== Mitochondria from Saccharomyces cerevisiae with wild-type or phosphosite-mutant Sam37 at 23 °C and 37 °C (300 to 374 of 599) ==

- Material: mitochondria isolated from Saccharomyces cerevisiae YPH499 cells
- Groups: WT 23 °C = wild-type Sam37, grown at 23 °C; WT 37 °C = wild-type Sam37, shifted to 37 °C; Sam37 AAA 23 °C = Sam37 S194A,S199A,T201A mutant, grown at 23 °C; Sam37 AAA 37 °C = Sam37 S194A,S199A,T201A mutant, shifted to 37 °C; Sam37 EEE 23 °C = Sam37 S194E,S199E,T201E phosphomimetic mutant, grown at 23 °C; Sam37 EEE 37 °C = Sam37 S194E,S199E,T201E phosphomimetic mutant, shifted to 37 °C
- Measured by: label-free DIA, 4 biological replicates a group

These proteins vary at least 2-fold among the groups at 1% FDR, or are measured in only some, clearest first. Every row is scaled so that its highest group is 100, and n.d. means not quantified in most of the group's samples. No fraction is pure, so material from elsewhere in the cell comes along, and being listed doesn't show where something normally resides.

- Small ribosomal subunit protein uS3m (VAR1): WT 23 °C = 100, WT 37 °C = 59, Sam37 AAA 23 °C = 95, Sam37 AAA 37 °C = 54, Sam37 EEE 23 °C = 85, Sam37 EEE 37 °C = 48
- GTP-binding protein YPT52 (YPT52): WT 23 °C = 47, WT 37 °C = 84, Sam37 AAA 23 °C = 47, Sam37 AAA 37 °C = 87, Sam37 EEE 23 °C = 55, Sam37 EEE 37 °C = 100
- Laminarase-resistance protein LRE1 (LRE1): WT 23 °C = n.d., WT 37 °C = 87, Sam37 AAA 23 °C = 43, Sam37 AAA 37 °C = 100, Sam37 EEE 23 °C = 36, Sam37 EEE 37 °C = 99
- Large ribosomal subunit protein uL1m (MRPL1): WT 23 °C = 100, WT 37 °C = 57, Sam37 AAA 23 °C = 90, Sam37 AAA 37 °C = 54, Sam37 EEE 23 °C = 84, Sam37 EEE 37 °C = 48
- Cytochrome c isoform 2 (CYC7): WT 23 °C = 54, WT 37 °C = 100, Sam37 AAA 23 °C = 45, Sam37 AAA 37 °C = 87, Sam37 EEE 23 °C = 47, Sam37 EEE 37 °C = 76
- Protein disulfide-isomerase MPD1 (MPD1): WT 23 °C = 49, WT 37 °C = 84, Sam37 AAA 23 °C = 52, Sam37 AAA 37 °C = 86, Sam37 EEE 23 °C = 55, Sam37 EEE 37 °C = 100
- 5-demethoxyubiquinone hydroxylase, mitochondrial (CAT5): WT 23 °C = 100, WT 37 °C = 54, Sam37 AAA 23 °C = 95, Sam37 AAA 37 °C = 51, Sam37 EEE 23 °C = 87, Sam37 EEE 37 °C = 50
- S-formylglutathione hydrolase (YJL068C): WT 23 °C = 44, WT 37 °C = 100, Sam37 AAA 23 °C = 35, Sam37 AAA 37 °C = 99, Sam37 EEE 23 °C = 39, Sam37 EEE 37 °C = 87
- S-methyl-5'-thioadenosine phosphorylase (MEU1): WT 23 °C = 57, WT 37 °C = 100, Sam37 AAA 23 °C = 50, Sam37 AAA 37 °C = 87, Sam37 EEE 23 °C = 48, Sam37 EEE 37 °C = 81
- Periplasmic acid trehalase ATH1 (ATH1): WT 23 °C = 34, WT 37 °C = 72, Sam37 AAA 23 °C = 43, Sam37 AAA 37 °C = 86, Sam37 EEE 23 °C = 36, Sam37 EEE 37 °C = 100
- Uncharacterized protein YBR255C-A (YBR255C-A): WT 23 °C = 100, WT 37 °C = 51, Sam37 AAA 23 °C = 70, Sam37 AAA 37 °C = 51, Sam37 EEE 23 °C = 69, Sam37 EEE 37 °C = 46
- Cx9C motif-containing protein 4, mitochondrial (CMC4): WT 23 °C = 100, WT 37 °C = 46, Sam37 AAA 23 °C = 98, Sam37 AAA 37 °C = 72, Sam37 EEE 23 °C = 96, Sam37 EEE 37 °C = 81
- Catabolic L-serine/threonine dehydratase (CHA1): WT 23 °C = 52, WT 37 °C = 100, Sam37 AAA 23 °C = 47, Sam37 AAA 37 °C = 99, Sam37 EEE 23 °C = 42, Sam37 EEE 37 °C = 90
- CDP-diacylglycerol--serine O-phosphatidyltransferase (CHO1): WT 23 °C = 79, WT 37 °C = 39, Sam37 AAA 23 °C = 100, Sam37 AAA 37 °C = 44, Sam37 EEE 23 °C = 99, Sam37 EEE 37 °C = 47
- Stretch-activated cation channel MID1 (MID1): WT 23 °C = 82, WT 37 °C = 39, Sam37 AAA 23 °C = 100, Sam37 AAA 37 °C = 45, Sam37 EEE 23 °C = 100, Sam37 EEE 37 °C = 52
- Mitochondrial import receptor subunit TOM7 (TOM7): WT 23 °C = 100, WT 37 °C = 76, Sam37 AAA 23 °C = 93, Sam37 AAA 37 °C = 61, Sam37 EEE 23 °C = 84, Sam37 EEE 37 °C = 44
- Membrane-anchored lipid-binding protein LAM1 (LAM1): WT 23 °C = 87, WT 37 °C = 48, Sam37 AAA 23 °C = 78, Sam37 AAA 37 °C = 40, Sam37 EEE 23 °C = 100, Sam37 EEE 37 °C = 49
- Altered inheritance of mitochondria protein 46, mitochondrial (AIM46): WT 23 °C = 54, WT 37 °C = 100, Sam37 AAA 23 °C = 48, Sam37 AAA 37 °C = 94, Sam37 EEE 23 °C = 44, Sam37 EEE 37 °C = 69
- ABC1 family protein MCP2 (MCP2): WT 23 °C = 100, WT 37 °C = 59, Sam37 AAA 23 °C = 89, Sam37 AAA 37 °C = 51, Sam37 EEE 23 °C = 75, Sam37 EEE 37 °C = 40
- Uncharacterized protein YMR124W (YMR124W): WT 23 °C = 45, WT 37 °C = 75, Sam37 AAA 23 °C = 59, Sam37 AAA 37 °C = 83, Sam37 EEE 23 °C = 62, Sam37 EEE 37 °C = 100
- Alpha-1,2 mannosyltransferase KTR1 (KTR1): WT 23 °C = 73, WT 37 °C = 45, Sam37 AAA 23 °C = 90, Sam37 AAA 37 °C = 52, Sam37 EEE 23 °C = 100, Sam37 EEE 37 °C = 52
- Mitochondrial protein import protein ZIM17 (ZIM17): WT 23 °C = 57, WT 37 °C = 100, Sam37 AAA 23 °C = 50, Sam37 AAA 37 °C = 93, Sam37 EEE 23 °C = 47, Sam37 EEE 37 °C = 83
- Large ribosomal subunit protein mL38 (MRPL35): WT 23 °C = 100, WT 37 °C = 60, Sam37 AAA 23 °C = 92, Sam37 AAA 37 °C = 58, Sam37 EEE 23 °C = 82, Sam37 EEE 37 °C = 49
- Ribonuclease P protein component, mitochondrial (RPM2): WT 23 °C = 100, WT 37 °C = 63, Sam37 AAA 23 °C = 98, Sam37 AAA 37 °C = 59, Sam37 EEE 23 °C = 78, Sam37 EEE 37 °C = 41
- Prohibitin-2 (PHB2): WT 23 °C = 100, WT 37 °C = 55, Sam37 AAA 23 °C = 79, Sam37 AAA 37 °C = 48, Sam37 EEE 23 °C = 78, Sam37 EEE 37 °C = 46
- Mitochondrial carrier protein MTM1 (MTM1): WT 23 °C = 100, WT 37 °C = 72, Sam37 AAA 23 °C = 90, Sam37 AAA 37 °C = 59, Sam37 EEE 23 °C = 81, Sam37 EEE 37 °C = 47
- Cell division control protein 10 (CDC10): WT 23 °C = 41, WT 37 °C = 63, Sam37 AAA 23 °C = 49, Sam37 AAA 37 °C = 80, Sam37 EEE 23 °C = 58, Sam37 EEE 37 °C = 100
- Frataxin homolog, mitochondrial (YFH1): WT 23 °C = 100, WT 37 °C = 66, Sam37 AAA 23 °C = 100, Sam37 AAA 37 °C = 59, Sam37 EEE 23 °C = 91, Sam37 EEE 37 °C = 47
- Small ribosomal subunit protein mS26 (PET123): WT 23 °C = 100, WT 37 °C = 50, Sam37 AAA 23 °C = 76, Sam37 AAA 37 °C = 44, Sam37 EEE 23 °C = 75, Sam37 EEE 37 °C = 44
- Ubiquinone biosynthesis O-methyltransferase, mitochondrial (COQ3): WT 23 °C = 100, WT 37 °C = 52, Sam37 AAA 23 °C = 87, Sam37 AAA 37 °C = 50, Sam37 EEE 23 °C = 86, Sam37 EEE 37 °C = 48
- Ribonuclease Z (TRZ1): WT 23 °C = 100, WT 37 °C = 62, Sam37 AAA 23 °C = 92, Sam37 AAA 37 °C = 59, Sam37 EEE 23 °C = 81, Sam37 EEE 37 °C = 44
- Serine/threonine-protein phosphatase PP2A-1 catalytic subunit (PPH21/PPH22): WT 23 °C = 46, WT 37 °C = 100, Sam37 AAA 23 °C = 50, Sam37 AAA 37 °C = 95, Sam37 EEE 23 °C = 47, Sam37 EEE 37 °C = 99
- Peroxisomal membrane protein PEX17 (PEX17): WT 23 °C = 78, WT 37 °C = 48, Sam37 AAA 23 °C = 95, Sam37 AAA 37 °C = 46, Sam37 EEE 23 °C = 100, Sam37 EEE 37 °C = 54
- Single-stranded DNA-binding protein RIM1, mitochondrial (RIM1): WT 23 °C = 100, WT 37 °C = 53, Sam37 AAA 23 °C = 84, Sam37 AAA 37 °C = 50, Sam37 EEE 23 °C = 80, Sam37 EEE 37 °C = 48
- Protein MSO1 (MSO1): WT 23 °C = 42, WT 37 °C = 81, Sam37 AAA 23 °C = 43, Sam37 AAA 37 °C = 93, Sam37 EEE 23 °C = 58, Sam37 EEE 37 °C = 100
- Acetolactate synthase catalytic subunit, mitochondrial (ILV2): WT 23 °C = 100, WT 37 °C = 58, Sam37 AAA 23 °C = 86, Sam37 AAA 37 °C = 50, Sam37 EEE 23 °C = 84, Sam37 EEE 37 °C = 47
- Serine/threonine-protein kinase HAL4/SAT4 (SAT4): WT 23 °C = 42, WT 37 °C = 83, Sam37 AAA 23 °C = 42, Sam37 AAA 37 °C = 90, Sam37 EEE 23 °C = 54, Sam37 EEE 37 °C = 100
- Small ribosomal subunit protein mS35 (RSM24): WT 23 °C = 100, WT 37 °C = 57, Sam37 AAA 23 °C = 95, Sam37 AAA 37 °C = 55, Sam37 EEE 23 °C = 89, Sam37 EEE 37 °C = 47
- Uncharacterized protein YLR407W (YLR407W): WT 23 °C = 51, WT 37 °C = 99, Sam37 AAA 23 °C = 46, Sam37 AAA 37 °C = 100, Sam37 EEE 23 °C = 48, Sam37 EEE 37 °C = 92
- Growth regulation protein (WHI2): WT 23 °C = 45, WT 37 °C = 67, Sam37 AAA 23 °C = 51, Sam37 AAA 37 °C = 79, Sam37 EEE 23 °C = 57, Sam37 EEE 37 °C = 100
- Cytochrome c oxidase assembly protein COX18, mitochondrial (COX18): WT 23 °C = 100, WT 37 °C = 66, Sam37 AAA 23 °C = 81, Sam37 AAA 37 °C = 55, Sam37 EEE 23 °C = 74, Sam37 EEE 37 °C = 44
- WW domain-containing protein WWM1 (WWM1): WT 23 °C = 50, WT 37 °C = 100, Sam37 AAA 23 °C = 49, Sam37 AAA 37 °C = 90, Sam37 EEE 23 °C = 44, Sam37 EEE 37 °C = 84
- Uncharacterized plasma membrane protein YNL194C (YNL194C): WT 23 °C = 43, WT 37 °C = 100, Sam37 AAA 23 °C = 42, Sam37 AAA 37 °C = 93, Sam37 EEE 23 °C = 41, Sam37 EEE 37 °C = 96
- Large ribosomal subunit protein mL61 (MRP49): WT 23 °C = 100, WT 37 °C = 53, Sam37 AAA 23 °C = 91, Sam37 AAA 37 °C = 52, Sam37 EEE 23 °C = 83, Sam37 EEE 37 °C = 45
- Actin-related protein 2 (ARP2): WT 23 °C = 47, WT 37 °C = 70, Sam37 AAA 23 °C = 49, Sam37 AAA 37 °C = 79, Sam37 EEE 23 °C = 50, Sam37 EEE 37 °C = 100
- Mitochondrial inner membrane m-AAA protease component YTA12 (YTA12): WT 23 °C = 100, WT 37 °C = 62, Sam37 AAA 23 °C = 89, Sam37 AAA 37 °C = 56, Sam37 EEE 23 °C = 82, Sam37 EEE 37 °C = 49
- Ubiquitin-conjugating enzyme E2-21 kDa (PEX4): WT 23 °C = 83, WT 37 °C = 54, Sam37 AAA 23 °C = 96, Sam37 AAA 37 °C = 49, Sam37 EEE 23 °C = 100, Sam37 EEE 37 °C = 49
- Dipeptidyl aminopeptidase B (DAP2): WT 23 °C = 85, WT 37 °C = 45, Sam37 AAA 23 °C = 100, Sam37 AAA 37 °C = 38, Sam37 EEE 23 °C = 98, Sam37 EEE 37 °C = 44
- Required for respiratory growth protein 8, mitochondrial (RRG8): WT 23 °C = 100, WT 37 °C = 64, Sam37 AAA 23 °C = 89, Sam37 AAA 37 °C = 55, Sam37 EEE 23 °C = 84, Sam37 EEE 37 °C = 47
- Signal recognition particle subunit SRP14 (SRP14): WT 23 °C = 38, WT 37 °C = 85, Sam37 AAA 23 °C = 57, Sam37 AAA 37 °C = 95, Sam37 EEE 23 °C = 50, Sam37 EEE 37 °C = 100
- Transposon Ty2-DR2 Gag-Pol polyprotein (TY2B-DR2/TY2B-F/TY2B-GR2/…): WT 23 °C = 43, WT 37 °C = 100, Sam37 AAA 23 °C = 25, Sam37 AAA 37 °C = 78, Sam37 EEE 23 °C = 33, Sam37 EEE 37 °C = 69
- Oxysterol-binding protein homolog 1 (SWH1): WT 23 °C = 52, WT 37 °C = 95, Sam37 AAA 23 °C = 54, Sam37 AAA 37 °C = 100, Sam37 EEE 23 °C = 49, Sam37 EEE 37 °C = 98
- Choline/ethanolaminephosphotransferase 1 (EPT1): WT 23 °C = 46, WT 37 °C = 88, Sam37 AAA 23 °C = 53, Sam37 AAA 37 °C = 98, Sam37 EEE 23 °C = 52, Sam37 EEE 37 °C = 100
- Cyclin-dependent kinase 1 (CDC28): WT 23 °C = 48, WT 37 °C = 85, Sam37 AAA 23 °C = 46, Sam37 AAA 37 °C = 85, Sam37 EEE 23 °C = 44, Sam37 EEE 37 °C = 100
- Cap-associated protein CAF20 (CAF20): WT 23 °C = 29, WT 37 °C = 98, Sam37 AAA 23 °C = 52, Sam37 AAA 37 °C = 100, Sam37 EEE 23 °C = 51, Sam37 EEE 37 °C = 96
- MIOREX complex component 10 (MRX10): WT 23 °C = 100, WT 37 °C = 59, Sam37 AAA 23 °C = 80, Sam37 AAA 37 °C = 51, Sam37 EEE 23 °C = 75, Sam37 EEE 37 °C = 46
- Enolase 2 (ENO2): WT 23 °C = 49, WT 37 °C = 92, Sam37 AAA 23 °C = 64, Sam37 AAA 37 °C = 100, Sam37 EEE 23 °C = 56, Sam37 EEE 37 °C = 93
- Dihydrofolate reductase (DFR1): WT 23 °C = 100, WT 37 °C = 73, Sam37 AAA 23 °C = 94, Sam37 AAA 37 °C = 66, Sam37 EEE 23 °C = 84, Sam37 EEE 37 °C = 43
- Translation machinery-associated protein 46 (TMA46): WT 23 °C = 40, WT 37 °C = 82, Sam37 AAA 23 °C = 49, Sam37 AAA 37 °C = 88, Sam37 EEE 23 °C = 50, Sam37 EEE 37 °C = 100
- Cell division control protein 11 (CDC11): WT 23 °C = 38, WT 37 °C = 67, Sam37 AAA 23 °C = 47, Sam37 AAA 37 °C = 76, Sam37 EEE 23 °C = 56, Sam37 EEE 37 °C = 100
- Acetyl-CoA carboxylase, mitochondrial (HFA1): WT 23 °C = 100, WT 37 °C = 68, Sam37 AAA 23 °C = 85, Sam37 AAA 37 °C = 65, Sam37 EEE 23 °C = 81, Sam37 EEE 37 °C = 48
- Zinc-dependent endopolyphosphatase (PPN2): WT 23 °C = 100, WT 37 °C = 63, Sam37 AAA 23 °C = 100, Sam37 AAA 37 °C = 56, Sam37 EEE 23 °C = 99, Sam37 EEE 37 °C = 41
- Homocitrate synthase, cytosolic isozyme (LYS20): WT 23 °C = 93, WT 37 °C = 52, Sam37 AAA 23 °C = 85, Sam37 AAA 37 °C = 45, Sam37 EEE 23 °C = 100, Sam37 EEE 37 °C = 33
- Exocyst complex component EXO70 (EXO70): WT 23 °C = 37, WT 37 °C = 83, Sam37 AAA 23 °C = 41, Sam37 AAA 37 °C = 88, Sam37 EEE 23 °C = 46, Sam37 EEE 37 °C = 100
- RNA-binding protein SRO9 (SRO9): WT 23 °C = 44, WT 37 °C = 76, Sam37 AAA 23 °C = 40, Sam37 AAA 37 °C = 100, Sam37 EEE 23 °C = 47, Sam37 EEE 37 °C = 94
- Cytosolic neutral trehalase (NTH1): WT 23 °C = 50, WT 37 °C = 92, Sam37 AAA 23 °C = 47, Sam37 AAA 37 °C = 92, Sam37 EEE 23 °C = 50, Sam37 EEE 37 °C = 100
- Large ribosomal subunit protein bL27m (MRP7): WT 23 °C = 100, WT 37 °C = 53, Sam37 AAA 23 °C = 81, Sam37 AAA 37 °C = 47, Sam37 EEE 23 °C = 79, Sam37 EEE 37 °C = 49
- Guanosine-diphosphatase (GDA1): WT 23 °C = 75, WT 37 °C = 46, Sam37 AAA 23 °C = 75, Sam37 AAA 37 °C = 51, Sam37 EEE 23 °C = 100, Sam37 EEE 37 °C = 61
- ATP-dependent RNA helicase DBP3 (DBP3): WT 23 °C = 100, WT 37 °C = 38, Sam37 AAA 23 °C = 77, Sam37 AAA 37 °C = 38, Sam37 EEE 23 °C = 94, Sam37 EEE 37 °C = 45
- Hsp90 co-chaperone Cdc37 (CDC37): WT 23 °C = 41, WT 37 °C = 85, Sam37 AAA 23 °C = 50, Sam37 AAA 37 °C = 100, Sam37 EEE 23 °C = 50, Sam37 EEE 37 °C = 92
- Iron-sulfur clusters transporter ATM1, mitochondrial (ATM1): WT 23 °C = 100, WT 37 °C = 71, Sam37 AAA 23 °C = 89, Sam37 AAA 37 °C = 64, Sam37 EEE 23 °C = 84, Sam37 EEE 37 °C = 49
- Polyamine transporter 1 (TPO1): WT 23 °C = 48, WT 37 °C = 98, Sam37 AAA 23 °C = 44, Sam37 AAA 37 °C = 86, Sam37 EEE 23 °C = 48, Sam37 EEE 37 °C = 100
- Riboflavin kinase (FMN1): WT 23 °C = 39, WT 37 °C = 91, Sam37 AAA 23 °C = 59, Sam37 AAA 37 °C = 98, Sam37 EEE 23 °C = 51, Sam37 EEE 37 °C = 100
- RHO GTPase-activating protein RGD1 (RGD1): WT 23 °C = 100, WT 37 °C = 44, Sam37 AAA 23 °C = 71, Sam37 AAA 37 °C = 44, Sam37 EEE 23 °C = 80, Sam37 EEE 37 °C = 49
- Proteasome subunit beta type-5 (PRE2): WT 23 °C = 46, WT 37 °C = 72, Sam37 AAA 23 °C = 50, Sam37 AAA 37 °C = 89, Sam37 EEE 23 °C = 45, Sam37 EEE 37 °C = 100